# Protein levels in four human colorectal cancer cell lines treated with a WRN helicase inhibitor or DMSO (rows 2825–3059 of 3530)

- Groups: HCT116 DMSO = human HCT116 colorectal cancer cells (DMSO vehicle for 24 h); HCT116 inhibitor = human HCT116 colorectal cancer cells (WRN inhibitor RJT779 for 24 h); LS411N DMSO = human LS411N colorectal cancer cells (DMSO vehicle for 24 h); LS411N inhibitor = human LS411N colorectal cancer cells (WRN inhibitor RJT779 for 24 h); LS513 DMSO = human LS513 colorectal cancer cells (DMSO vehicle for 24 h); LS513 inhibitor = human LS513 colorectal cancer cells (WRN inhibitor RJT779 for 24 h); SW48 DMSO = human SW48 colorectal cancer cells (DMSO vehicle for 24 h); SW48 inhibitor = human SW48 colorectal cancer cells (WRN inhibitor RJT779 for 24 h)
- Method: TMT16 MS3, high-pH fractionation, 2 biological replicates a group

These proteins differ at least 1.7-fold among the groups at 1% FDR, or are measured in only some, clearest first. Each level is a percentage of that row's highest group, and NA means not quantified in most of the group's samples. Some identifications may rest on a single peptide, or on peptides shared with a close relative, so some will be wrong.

Symbol	Description	HCT116 DMSO	HCT116 inhibitor	LS411N DMSO	LS411N inhibitor	LS513 DMSO	LS513 inhibitor	SW48 DMSO	SW48 inhibitor
PDS5A	Sister chromatid cohesion protein PDS5 homolog A	100	99	71	71	53	50	95	99
CTTNBP2NL	CTTNBP2 N-terminal-like protein	60	57	46	44	96	100	51	56
HGH1	Protein HGH1 homolog	52	49	100	90	43	46	63	58
MEPCE	7SK snRNA methylphosphate capping enzyme	57	52	100	89	80	83	89	86
RABGGTB	Geranylgeranyl transferase type-2 subunit beta	94	78	91	100	80	78	49	42
MRPS36		43	47	72	69	96	100	55	63
HMG20A	High mobility group protein 20A	50	50	100	95	72	66	97	99
SDCBP	Syntenin-1	83	68	43	64	100	98	84	79
ARHGAP5	Rho GTPase-activating protein 5	55	46	82	81	100	100	87	77
ALDOA	Fructose-bisphosphate aldolase A	100	82	70	54	88	91	47	43
CAPN1	Calpain-1 catalytic subunit	57	66	54	53	100	92	47	51
WDR33	pre-mRNA 3' end processing protein WDR33	100	96	92	95	70	71	49	55
SNIP1	Smad nuclear-interacting protein 1	98	100	74	68	53	52	98	97
TALDO1	Transaldolase	59	65	83	100	45	49	76	80
PYCR3	Pyrroline-5-carboxylate reductase 3	44	45	100	78	64	54	51	43
CHAF1A	Chromatin assembly factor 1 subunit A	100	98	77	74	43	40	67	50
WARS		57	54	39	41	51	48	100	84
MCM6	DNA replication licensing factor MCM6	100	97	88	81	39	41	82	74
PML	Protein PML	43	51	55	57	93	100	61	70
CST3	Cystatin-C	38	48	58	55	91	100	55	65
TBCA	Tubulin-specific chaperone A	92	82	60	62	90	100	54	49
POLR1E	DNA-directed RNA polymerase I subunit RPA49	97	100	64	73	50	57	71	80
DNAJA1	DnaJ homolog subfamily A member 1	100	99	69	61	44	44	44	53
STAM2	Signal transducing adapter molecule 2	88	92	49	43	97	94	100	95
PFDN2	Prefoldin subunit 2	100	91	66	65	60	53	53	56
WDR46	WD repeat-containing protein 46	94	100	68	52	49	50	70	69
MAPRE2	Microtubule-associated protein RP/EB family member 2	48	40	45	53	97	100	74	66
TIMM10	Mitochondrial import inner membrane translocase subunit Tim10	48	43	100	87	83	92	78	79
FAM98C	Protein FAM98C	43	46	100	91	59	50	92	90
OSGEP	tRNA N6-adenosine threonylcarbamoyltransferase	47	46	94	100	70	55	100	95
RPUSD4	Pseudouridylate synthase RPUSD4, mitochondrial	92	85	45	43	95	100	92	86
SLK	STE20-like serine/threonine-protein kinase	51	50	93	100	56	55	70	64
COX4I1	Cytochrome c oxidase subunit 4 isoform 1, mitochondrial	45	47	72	66	100	99	61	57
LACTB2	Endoribonuclease LACTB2	82	84	97	77	100	93	44	44
RUVBL2	RuvB-like 2	92	100	77	67	51	51	55	57
DDHD1	Phospholipase DDHD1	85	82	46	60	37	46	87	100
TMEM30A	Cell cycle control protein 50A	42	44	69	59	100	88	60	57
SNX6	Sorting nexin-6	58	58	51	59	46	51	100	99
SMARCB1	SWI/SNF-related matrix-associated actin-dependent regulator of chromatin subfamily B member 1	95	100	66	72	58	52	42	44
PIBF1	Progesterone-induced-blocking factor 1	56	66	57	53	88	100	47	45
YBX3	Y-box-binding protein 3	77	81	84	100	53	57	38	38
UQCRQ	Cytochrome b-c1 complex subunit 8	53	57	38	41	100	92	59	60
BMS1	Ribosome biogenesis protein BMS1 homolog	90	100	53	57	53	54	70	75
EEF1AKNMT		60	62	57	61	100	97	53	52
AUH	Methylglutaconyl-CoA hydratase, mitochondrial	61	55	44	44	100	100	46	53
ZC3H3	Zinc finger CCCH domain-containing protein 3	90	91	90	90	99	100	41	40
DPH1	2-(3-amino-3-carboxypropyl)histidine synthase subunit 1	63	80	94	100	41	40	39	59
WDTC1	WD and tetratricopeptide repeats protein 1	100	98	55	37	77	82	74	83
ZNF184	Zinc finger protein 184	67	56	86	95	42	40	100	93
PHKB	Phosphorylase b kinase regulatory subunit beta	55	57	52	49	64	63	98	100
RB1	Retinoblastoma-associated protein	74	79	57	53	100	87	38	42
NDUFA12	NADH dehydrogenase [ubiquinone] 1 alpha subcomplex subunit 12	64	58	43	46	92	100	53	67
RABGAP1L		43	44	51	58	100	96	68	57
FLOT1	Flotillin-1	52	49	100	97	63	54	52	42
ASPSCR1	Tether containing UBX domain for GLUT4	51	46	48	45	88	100	60	57
KANSL2	KAT8 regulatory NSL complex subunit 2	100	88	87	85	45	40	64	77
SRP54	Signal recognition particle subunit SRP54	81	86	56	49	67	67	99	100
CUL4A	Cullin-4A	42	42	65	62	100	100	52	54
ARPC2	Actin-related protein 2/3 complex subunit 2	44	40	39	38	84	100	60	57
NCAPH	Condensin complex subunit 2	66	61	100	91	41	45	46	37
RSBN1L	Lysine-specific demethylase RSBN1L	62	55	50	51	54	56	100	100
ZC3HC1	Zinc finger C3HC-type protein 1	86	92	60	60	50	47	94	100
MYO9B	Unconventional myosin-IXb	100	95	49	48	74	67	71	67
ORC1	Origin recognition complex subunit 1	87	84	60	47	64	63	100	93
IMPDH2	Inosine-5'-monophosphate dehydrogenase 2	100	93	58	50	47	39	46	44
GCAT	2-amino-3-ketobutyrate coenzyme A ligase, mitochondrial	84	80	43	45	66	59	100	95
TANGO6	Transport and Golgi organization protein 6 homolog	98	91	91	82	49	43	100	100
EIF3J	Eukaryotic translation initiation factor 3 subunit J	44	43	80	100	84	89	96	79
C12orf45		40	57	91	85	55	63	71	100
SURF4	Surfeit locus protein 4	44	43	50	72	100	93	68	79
AMOTL2	Angiomotin-like protein 2	40	38	38	40	42	44	100	81
RHEB	GTP-binding protein Rheb	60	55	47	51	90	100	75	60
DHX33	ATP-dependent RNA helicase DHX33	100	94	68	62	56	51	50	52
SEPTIN8	Septin-8	45	44	69	63	100	91	75	77
WRAP53	Telomerase Cajal body protein 1	99	100	59	63	50	41	50	43
EEF1D	Elongation factor 1-delta	100	97	72	66	52	57	61	55
SRI	Sorcin	52	42	96	83	96	100	97	99
RPL13A	Large ribosomal subunit protein uL13	94	100	60	48	46	40	49	48
LYPLA2	Acyl-protein thioesterase 2	52	52	53	43	94	100	64	68
XPNPEP1	Xaa-Pro aminopeptidase 1	74	69	67	68	100	94	45	48
SLC30A9	Proton-coupled zinc antiporter SLC30A9, mitochondrial	45	46	81	78	100	82	64	69
RING1	E3 ubiquitin-protein ligase RING1	94	100	52	51	43	42	83	97
PRPF18	Pre-mRNA-splicing factor 18	78	79	100	97	47	47	79	84
LGMN	Legumain	53	60	69	62	37	40	86	100
FEZ2	Fasciculation and elongation protein zeta-2	45	48	94	80	100	100	76	77
THOC2	THO complex subunit 2	64	59	97	100	52	52	72	72
WDYHV1		96	100	48	57	68	64	42	49
PSMD5	26S proteasome non-ATPase regulatory subunit 5	100	97	89	93	86	91	47	50
DIAPH1	Protein diaphanous homolog 1	72	71	56	56	98	100	62	56
DCAF13	DDB1- and CUL4-associated factor 13	100	92	62	68	47	49	72	77
MICALL2	MICAL-like protein 2	58	75	44	42	63	60	100	99
ENOPH1	Enolase-phosphatase E1	92	100	73	68	50	43	54	55
ENO1	Alpha-enolase	100	98	55	49	63	58	53	50
ANKRD16	Ankyrin repeat domain-containing protein 16	42	48	100	96	62	41	95	91
WASHC5	WASH complex subunit 5	50	55	100	91	79	73	69	67
RIOX2	Ribosomal oxygenase 2	100	94	82	67	57	56	51	47
PDK1	[Pyruvate dehydrogenase (acetyl-transferring)] kinase isozyme 1, mitochondrial	43	43	93	99	87	91	100	94
PPM1G	Protein phosphatase 1G	100	96	60	46	49	54	64	70
NSA2	Ribosome biogenesis protein NSA2 homolog	86	100	46	43	62	57	66	74
RFC1	Replication factor C subunit 1	100	99	51	51	51	46	97	85
DBT	Lipoamide acyltransferase component of branched-chain alpha-keto acid dehydrogenase complex, mitochondrial	44	47	69	73	49	42	94	100
PARD3	Partitioning defective 3 homolog	67	74	100	91	50	51	85	76
CTR9	RNA polymerase-associated protein CTR9 homolog	98	100	83	81	51	51	79	83
ITPKC	Inositol-trisphosphate 3-kinase C	42	57	47	39	73	100	85	99
POP4	Ribonuclease P protein subunit p29	100	94	42	44	60	66	75	78
SRSF9	Serine/arginine-rich splicing factor 9	77	84	78	87	48	44	92	100
SCAMP2	Secretory carrier-associated membrane protein 2	52	45	98	83	100	77	66	59
FLAD1	FAD synthase	55	62	48	47	100	95	76	76
IRGQ	Immunity-related GTPase family Q protein	47	49	64	58	99	100	63	71
TUT1	Speckle targeted PIP5K1A-regulated poly(A) polymerase	100	89	80	61	44	44	51	43
NEK9	Serine/threonine-protein kinase Nek9	42	46	79	83	62	65	92	100
SLC35B2	Adenosine 3'-phospho 5'-phosphosulfate transporter 1	47	53	49	45	93	100	46	50
CPNE3	Copine-3	90	100	55	51	52	49	45	51
TERF2	Telomeric repeat-binding factor 2	100	97	82	82	76	75	50	45
OGFOD2	2-oxoglutarate and iron-dependent oxygenase domain-containing protein 2	100	93	80	78	42	50	57	58
GRB2	Growth factor receptor-bound protein 2	100	93	46	47	54	56	47	47
VPS13C	Intermembrane lipid transfer protein VPS13C	62	72	91	93	98	100	50	52
PSMG3	Proteasome assembly chaperone 3	51	47	64	61	89	100	51	54
EFL1	Elongation factor-like GTPase 1	48	54	98	100	84	85	63	47
ZDHHC24	Probable palmitoyltransferase ZDHHC24	39	43	56	66	83	100	71	54
ARF5	ADP-ribosylation factor 5	47	51	92	100	91	95	79	75
UBXN6	UBX domain-containing protein 6	100	97	43	49	92	99	94	91
EIF2A	Eukaryotic translation initiation factor 2A	57	52	100	85	74	70	56	51
PIN4	Peptidyl-prolyl cis-trans isomerase NIMA-interacting 4	87	77	88	78	42	42	100	92
PES1	Pescadillo homolog	93	100	62	61	54	51	69	76
RTF1	RNA polymerase-associated protein RTF1 homolog	48	51	74	67	61	62	100	100
SMIM20	Small integral membrane protein 20	48	46	60	74	54	64	98	100
PSD3	PH and SEC7 domain-containing protein 3	74	80	95	81	92	100	59	44
CCT7	T-complex protein 1 subunit eta	100	95	74	74	53	54	59	60
METTL8	tRNA N(3)-cytidine methyltransferase METTL8, mitochondrial	66	81	50	40	55	64	85	100
WDR36	WD repeat-containing protein 36	89	100	53	49	47	42	68	68
MICAL3	[F-actin]-monooxygenase MICAL3	50	48	58	53	76	69	97	100
MOCOS	Molybdenum cofactor sulfurase	44	43	48	52	100	95	78	70
PPP1R10	Serine/threonine-protein phosphatase 1 regulatory subunit 10	100	92	75	68	62	62	46	53
ADH5	Alcohol dehydrogenase class-3	100	91	52	54	51	48	74	76
NR2C2	Nuclear receptor subfamily 2 group C member 2	46	42	62	62	89	100	76	72
STRBP	Spermatid perinuclear RNA-binding protein	50	49	93	100	85	85	85	92
FAM120A	Constitutive coactivator of PPAR-gamma-like protein 1	53	54	49	54	92	100	74	68
EIF3D	Eukaryotic translation initiation factor 3 subunit D	100	96	63	63	65	60	55	51
SCRN2	Secernin-2	43	39	45	45	100	100	54	61
PRDX3	Thioredoxin-dependent peroxide reductase, mitochondrial	83	73	94	100	48	48	70	67
CBR4	3-oxoacyl-[acyl-carrier-protein] reductase	41	40	83	73	100	95	82	99
WDR43	WD repeat-containing protein 43	97	100	52	51	47	42	56	63
RIC8A	Chaperone Ric-8A	42	53	90	86	71	65	99	100
NUP214	Nuclear pore complex protein Nup214	54	55	100	96	88	94	92	86
CHCHD4	Mitochondrial intermembrane space import and assembly protein 40	45	46	47	57	89	100	48	55
TOR1AIP1	Torsin-1A-interacting protein 1	54	57	59	64	86	82	100	91
TWF2	Twinfilin-2	96	100	57	59	73	80	51	53
TOM1L1	TOM1-like protein 1	41	43	87	71	99	100	61	55
DNAJC3	DnaJ homolog subfamily C member 3	51	54	61	77	100	98	46	44
NFU1	NFU1 iron-sulfur cluster scaffold homolog, mitochondrial	49	49	66	73	93	100	55	61
EMG1	Ribosomal RNA small subunit methyltransferase NEP1	98	100	76	78	55	46	55	69
SIN3B	Paired amphipathic helix protein Sin3b	53	55	48	60	40	47	80	100
TMEM222	Transmembrane protein 222	47	41	85	80	100	81	72	61
GOLPH3	Golgi phosphoprotein 3	65	69	97	97	100	97	51	53
BCR	Breakpoint cluster region protein	42	47	47	42	65	57	92	100
ARIH2	E3 ubiquitin-protein ligase ARIH2	97	91	100	80	67	41	76	93
SEC24A	Protein transport protein Sec24A	71	71	100	91	98	99	54	52
RAB5B	Ras-related protein Rab-5B	47	47	80	78	90	86	96	100
EIF3F	Eukaryotic translation initiation factor 3 subunit F	97	100	68	74	45	46	56	53
NCKIPSD	NCK-interacting protein with SH3 domain	72	63	50	51	56	53	100	92
RNASEH2A	Ribonuclease H2 subunit A	40	42	100	77	59	51	76	72
NOC2L	Nucleolar complex protein 2 homolog	90	100	55	51	62	65	84	95
ZFYVE27	Protrudin	44	41	50	49	90	100	46	46
EMC7	Endoplasmic reticulum membrane protein complex subunit 7	53	49	69	70	97	100	41	40
PRRC2A	Protein PRRC2A	99	95	100	92	48	49	80	81
HPF1	Histone PARylation factor 1	100	93	51	50	52	48	92	81
DECR1	2,4-dienoyl-CoA reductase [(3E)-enoyl-CoA-producing], mitochondrial	46	50	89	93	100	94	90	94
COX7A2	Cytochrome c oxidase subunit 7A2, mitochondrial	44	41	53	63	95	100	57	65
SETX	Probable helicase senataxin	100	99	85	89	94	97	53	54
ACTN4	Alpha-actinin-4	65	63	53	50	100	98	96	96
BLOC1S1	Biogenesis of lysosome-related organelles complex 1 subunit 1	45	42	72	79	98	98	100	98
DPP3	Dipeptidyl peptidase 3	45	43	59	70	97	100	63	69
CDC40	Pre-mRNA-processing factor 17	54	55	78	100	44	44	55	58
AAAS	Aladin	80	82	100	87	48	40	62	57
TNKS1BP1	182 kDa tankyrase-1-binding protein	46	45	97	100	68	74	78	69
ARPC5L	Actin-related protein 2/3 complex subunit 5-like protein	68	74	54	44	100	91	69	67
TOX4	TOX high mobility group box family member 4	96	100	81	72	58	51	45	43
GTF2H5	General transcription factor IIH subunit 5	87	98	72	57	41	39	73	100
DNAJC19	Mitochondrial import inner membrane translocase subunit TIM14	44	43	77	100	43	55	68	87
SLC25A11	Mitochondrial 2-oxoglutarate/malate carrier protein	55	59	95	100	61	63	50	49
PPIP5K2	Inositol hexakisphosphate and diphosphoinositol-pentakisphosphate kinase 2	71	68	54	46	100	90	86	85
EPB41L5	Band 4.1-like protein 5	52	53	43	45	89	100	53	53
UTP4	U3 small nucleolar RNA-associated protein 4 homolog	100	94	62	54	50	46	56	65
HNRNPH3	Heterogeneous nuclear ribonucleoprotein H3	99	99	64	63	50	50	92	100
NDUFB5	NADH dehydrogenase [ubiquinone] 1 beta subcomplex subunit 5, mitochondrial	46	49	70	80	94	100	63	55
LAMB2	Laminin subunit beta-2	90	90	67	68	53	49	100	92
ERC1	ELKS/Rab6-interacting/CAST family member 1	94	100	80	89	49	53	73	78
ATAD3A	ATPase family AAA domain-containing protein 3A	99	100	57	54	96	89	55	54
ZBTB8OS	Protein archease	44	47	72	75	99	100	62	54
STBD1	Starch-binding domain-containing protein 1	74	74	75	66	100	98	57	43
CDC37	Hsp90 co-chaperone Cdc37	92	100	50	49	59	62	55	59
QTRT1	Queuine tRNA-ribosyltransferase catalytic subunit 1	50	61	86	100	43	47	70	79
P4HB	Protein disulfide-isomerase	100	100	48	49	88	88	100	83
SUCLG2	Succinate--CoA ligase [GDP-forming] subunit beta, mitochondrial	48	59	72	57	100	91	75	86
TUBA1C	Tubulin alpha-1C chain	91	100	59	56	68	67	42	44
USP46	Ubiquitin carboxyl-terminal hydrolase 46	82	79	65	85	44	46	97	100
STX17	Syntaxin-17	50	42	44	55	78	100	43	44
COQ9	Ubiquinone biosynthesis protein COQ9, mitochondrial	53	46	56	67	93	100	94	100
NUBP1	Cytosolic Fe-S cluster assembly factor NUBP1	78	70	53	48	81	100	78	65
ARMC10	Armadillo repeat-containing protein 10	45	45	79	77	100	98	77	86
LONP2	Lon protease homolog 2, peroxisomal	50	57	100	85	59	63	56	61
MT		47	48	52	56	100	82	68	63
CCM2	Cerebral cavernous malformations 2 protein	45	49	44	47	93	100	85	83
UCKL1	Uridine-cytidine kinase-like 1	100	88	63	81	54	40	64	91
CCT2	T-complex protein 1 subunit beta	100	99	76	78	54	55	59	57
GPN1	GPN-loop GTPase 1	94	100	79	80	45	44	56	62
CSK	Tyrosine-protein kinase CSK	51	53	100	99	71	72	86	92
ARHGDIA	Rho GDP-dissociation inhibitor 1	100	93	48	57	87	91	55	61
KDM6A	Lysine-specific demethylase 6A	55	56	88	100	46	52	45	49
EPC1	Enhancer of polycomb homolog 1	46	44	100	89	50	51	63	62
TIMM21	Mitochondrial import inner membrane translocase subunit Tim21	74	91	43	58	100	90	66	81
TRIM14	Tripartite motif-containing protein 14	42	46	100	88	47	75	82	83
ACAD9	Complex I assembly factor ACAD9, mitochondrial	62	60	88	96	60	49	100	94
SRM	Spermidine synthase	97	100	50	48	60	53	67	75
SLBP	Histone RNA hairpin-binding protein	95	94	100	81	44	43	65	58
ASMTL	Probable bifunctional dTTP/UTP pyrophosphatase/methyltransferase protein	100	97	94	83	55	49	88	92
RFT1	Man(5)GlcNAc(2)-PP-dolichol translocation protein RFT1	42	57	71	70	80	100	53	45
RCL1	RNA 3'-terminal phosphate cyclase-like protein	90	100	52	51	61	62	77	86
BUD13	BUD13 homolog	86	73	100	88	48	50	81	71
SHROOM1	Protein Shroom1	43	52	61	51	100	92	53	58
HSF1	Heat shock factor protein 1	100	91	78	93	57	46	96	83
NUDCD1	NudC domain-containing protein 1	97	91	72	100	46	50	50	49
RALB	Ras-related protein Ral-B	46	51	63	66	100	93	61	68
TAOK1	Serine/threonine-protein kinase TAO1	77	76	68	72	48	49	100	89
GPKOW	G-patch domain and KOW motifs-containing protein	88	84	97	100	50	51	76	81
REEP6	Receptor expression-enhancing protein 6	100	97	73	71	74	73	47	49
TRMU	Mitochondrial tRNA-specific 2-thiouridylase 1	50	50	66	68	43	43	92	100
ANO6	Anoctamin-6	53	42	93	100	50	50	67	53
CDC73	Parafibromin	62	59	55	57	92	100	46	46
ZNF830	Zinc finger protein 830	63	69	76	67	46	56	100	100
ARID2	AT-rich interactive domain-containing protein 2	71	76	100	89	48	48	83	85
NUP42	Nucleoporin NUP42	45	69	70	94	53	72	100	84
TAF4	Transcription initiation factor TFIID subunit 4	100	96	88	89	48	52	95	99
POLR1B	DNA-directed RNA polymerase I subunit RPA2	64	58	58	56	47	50	85	100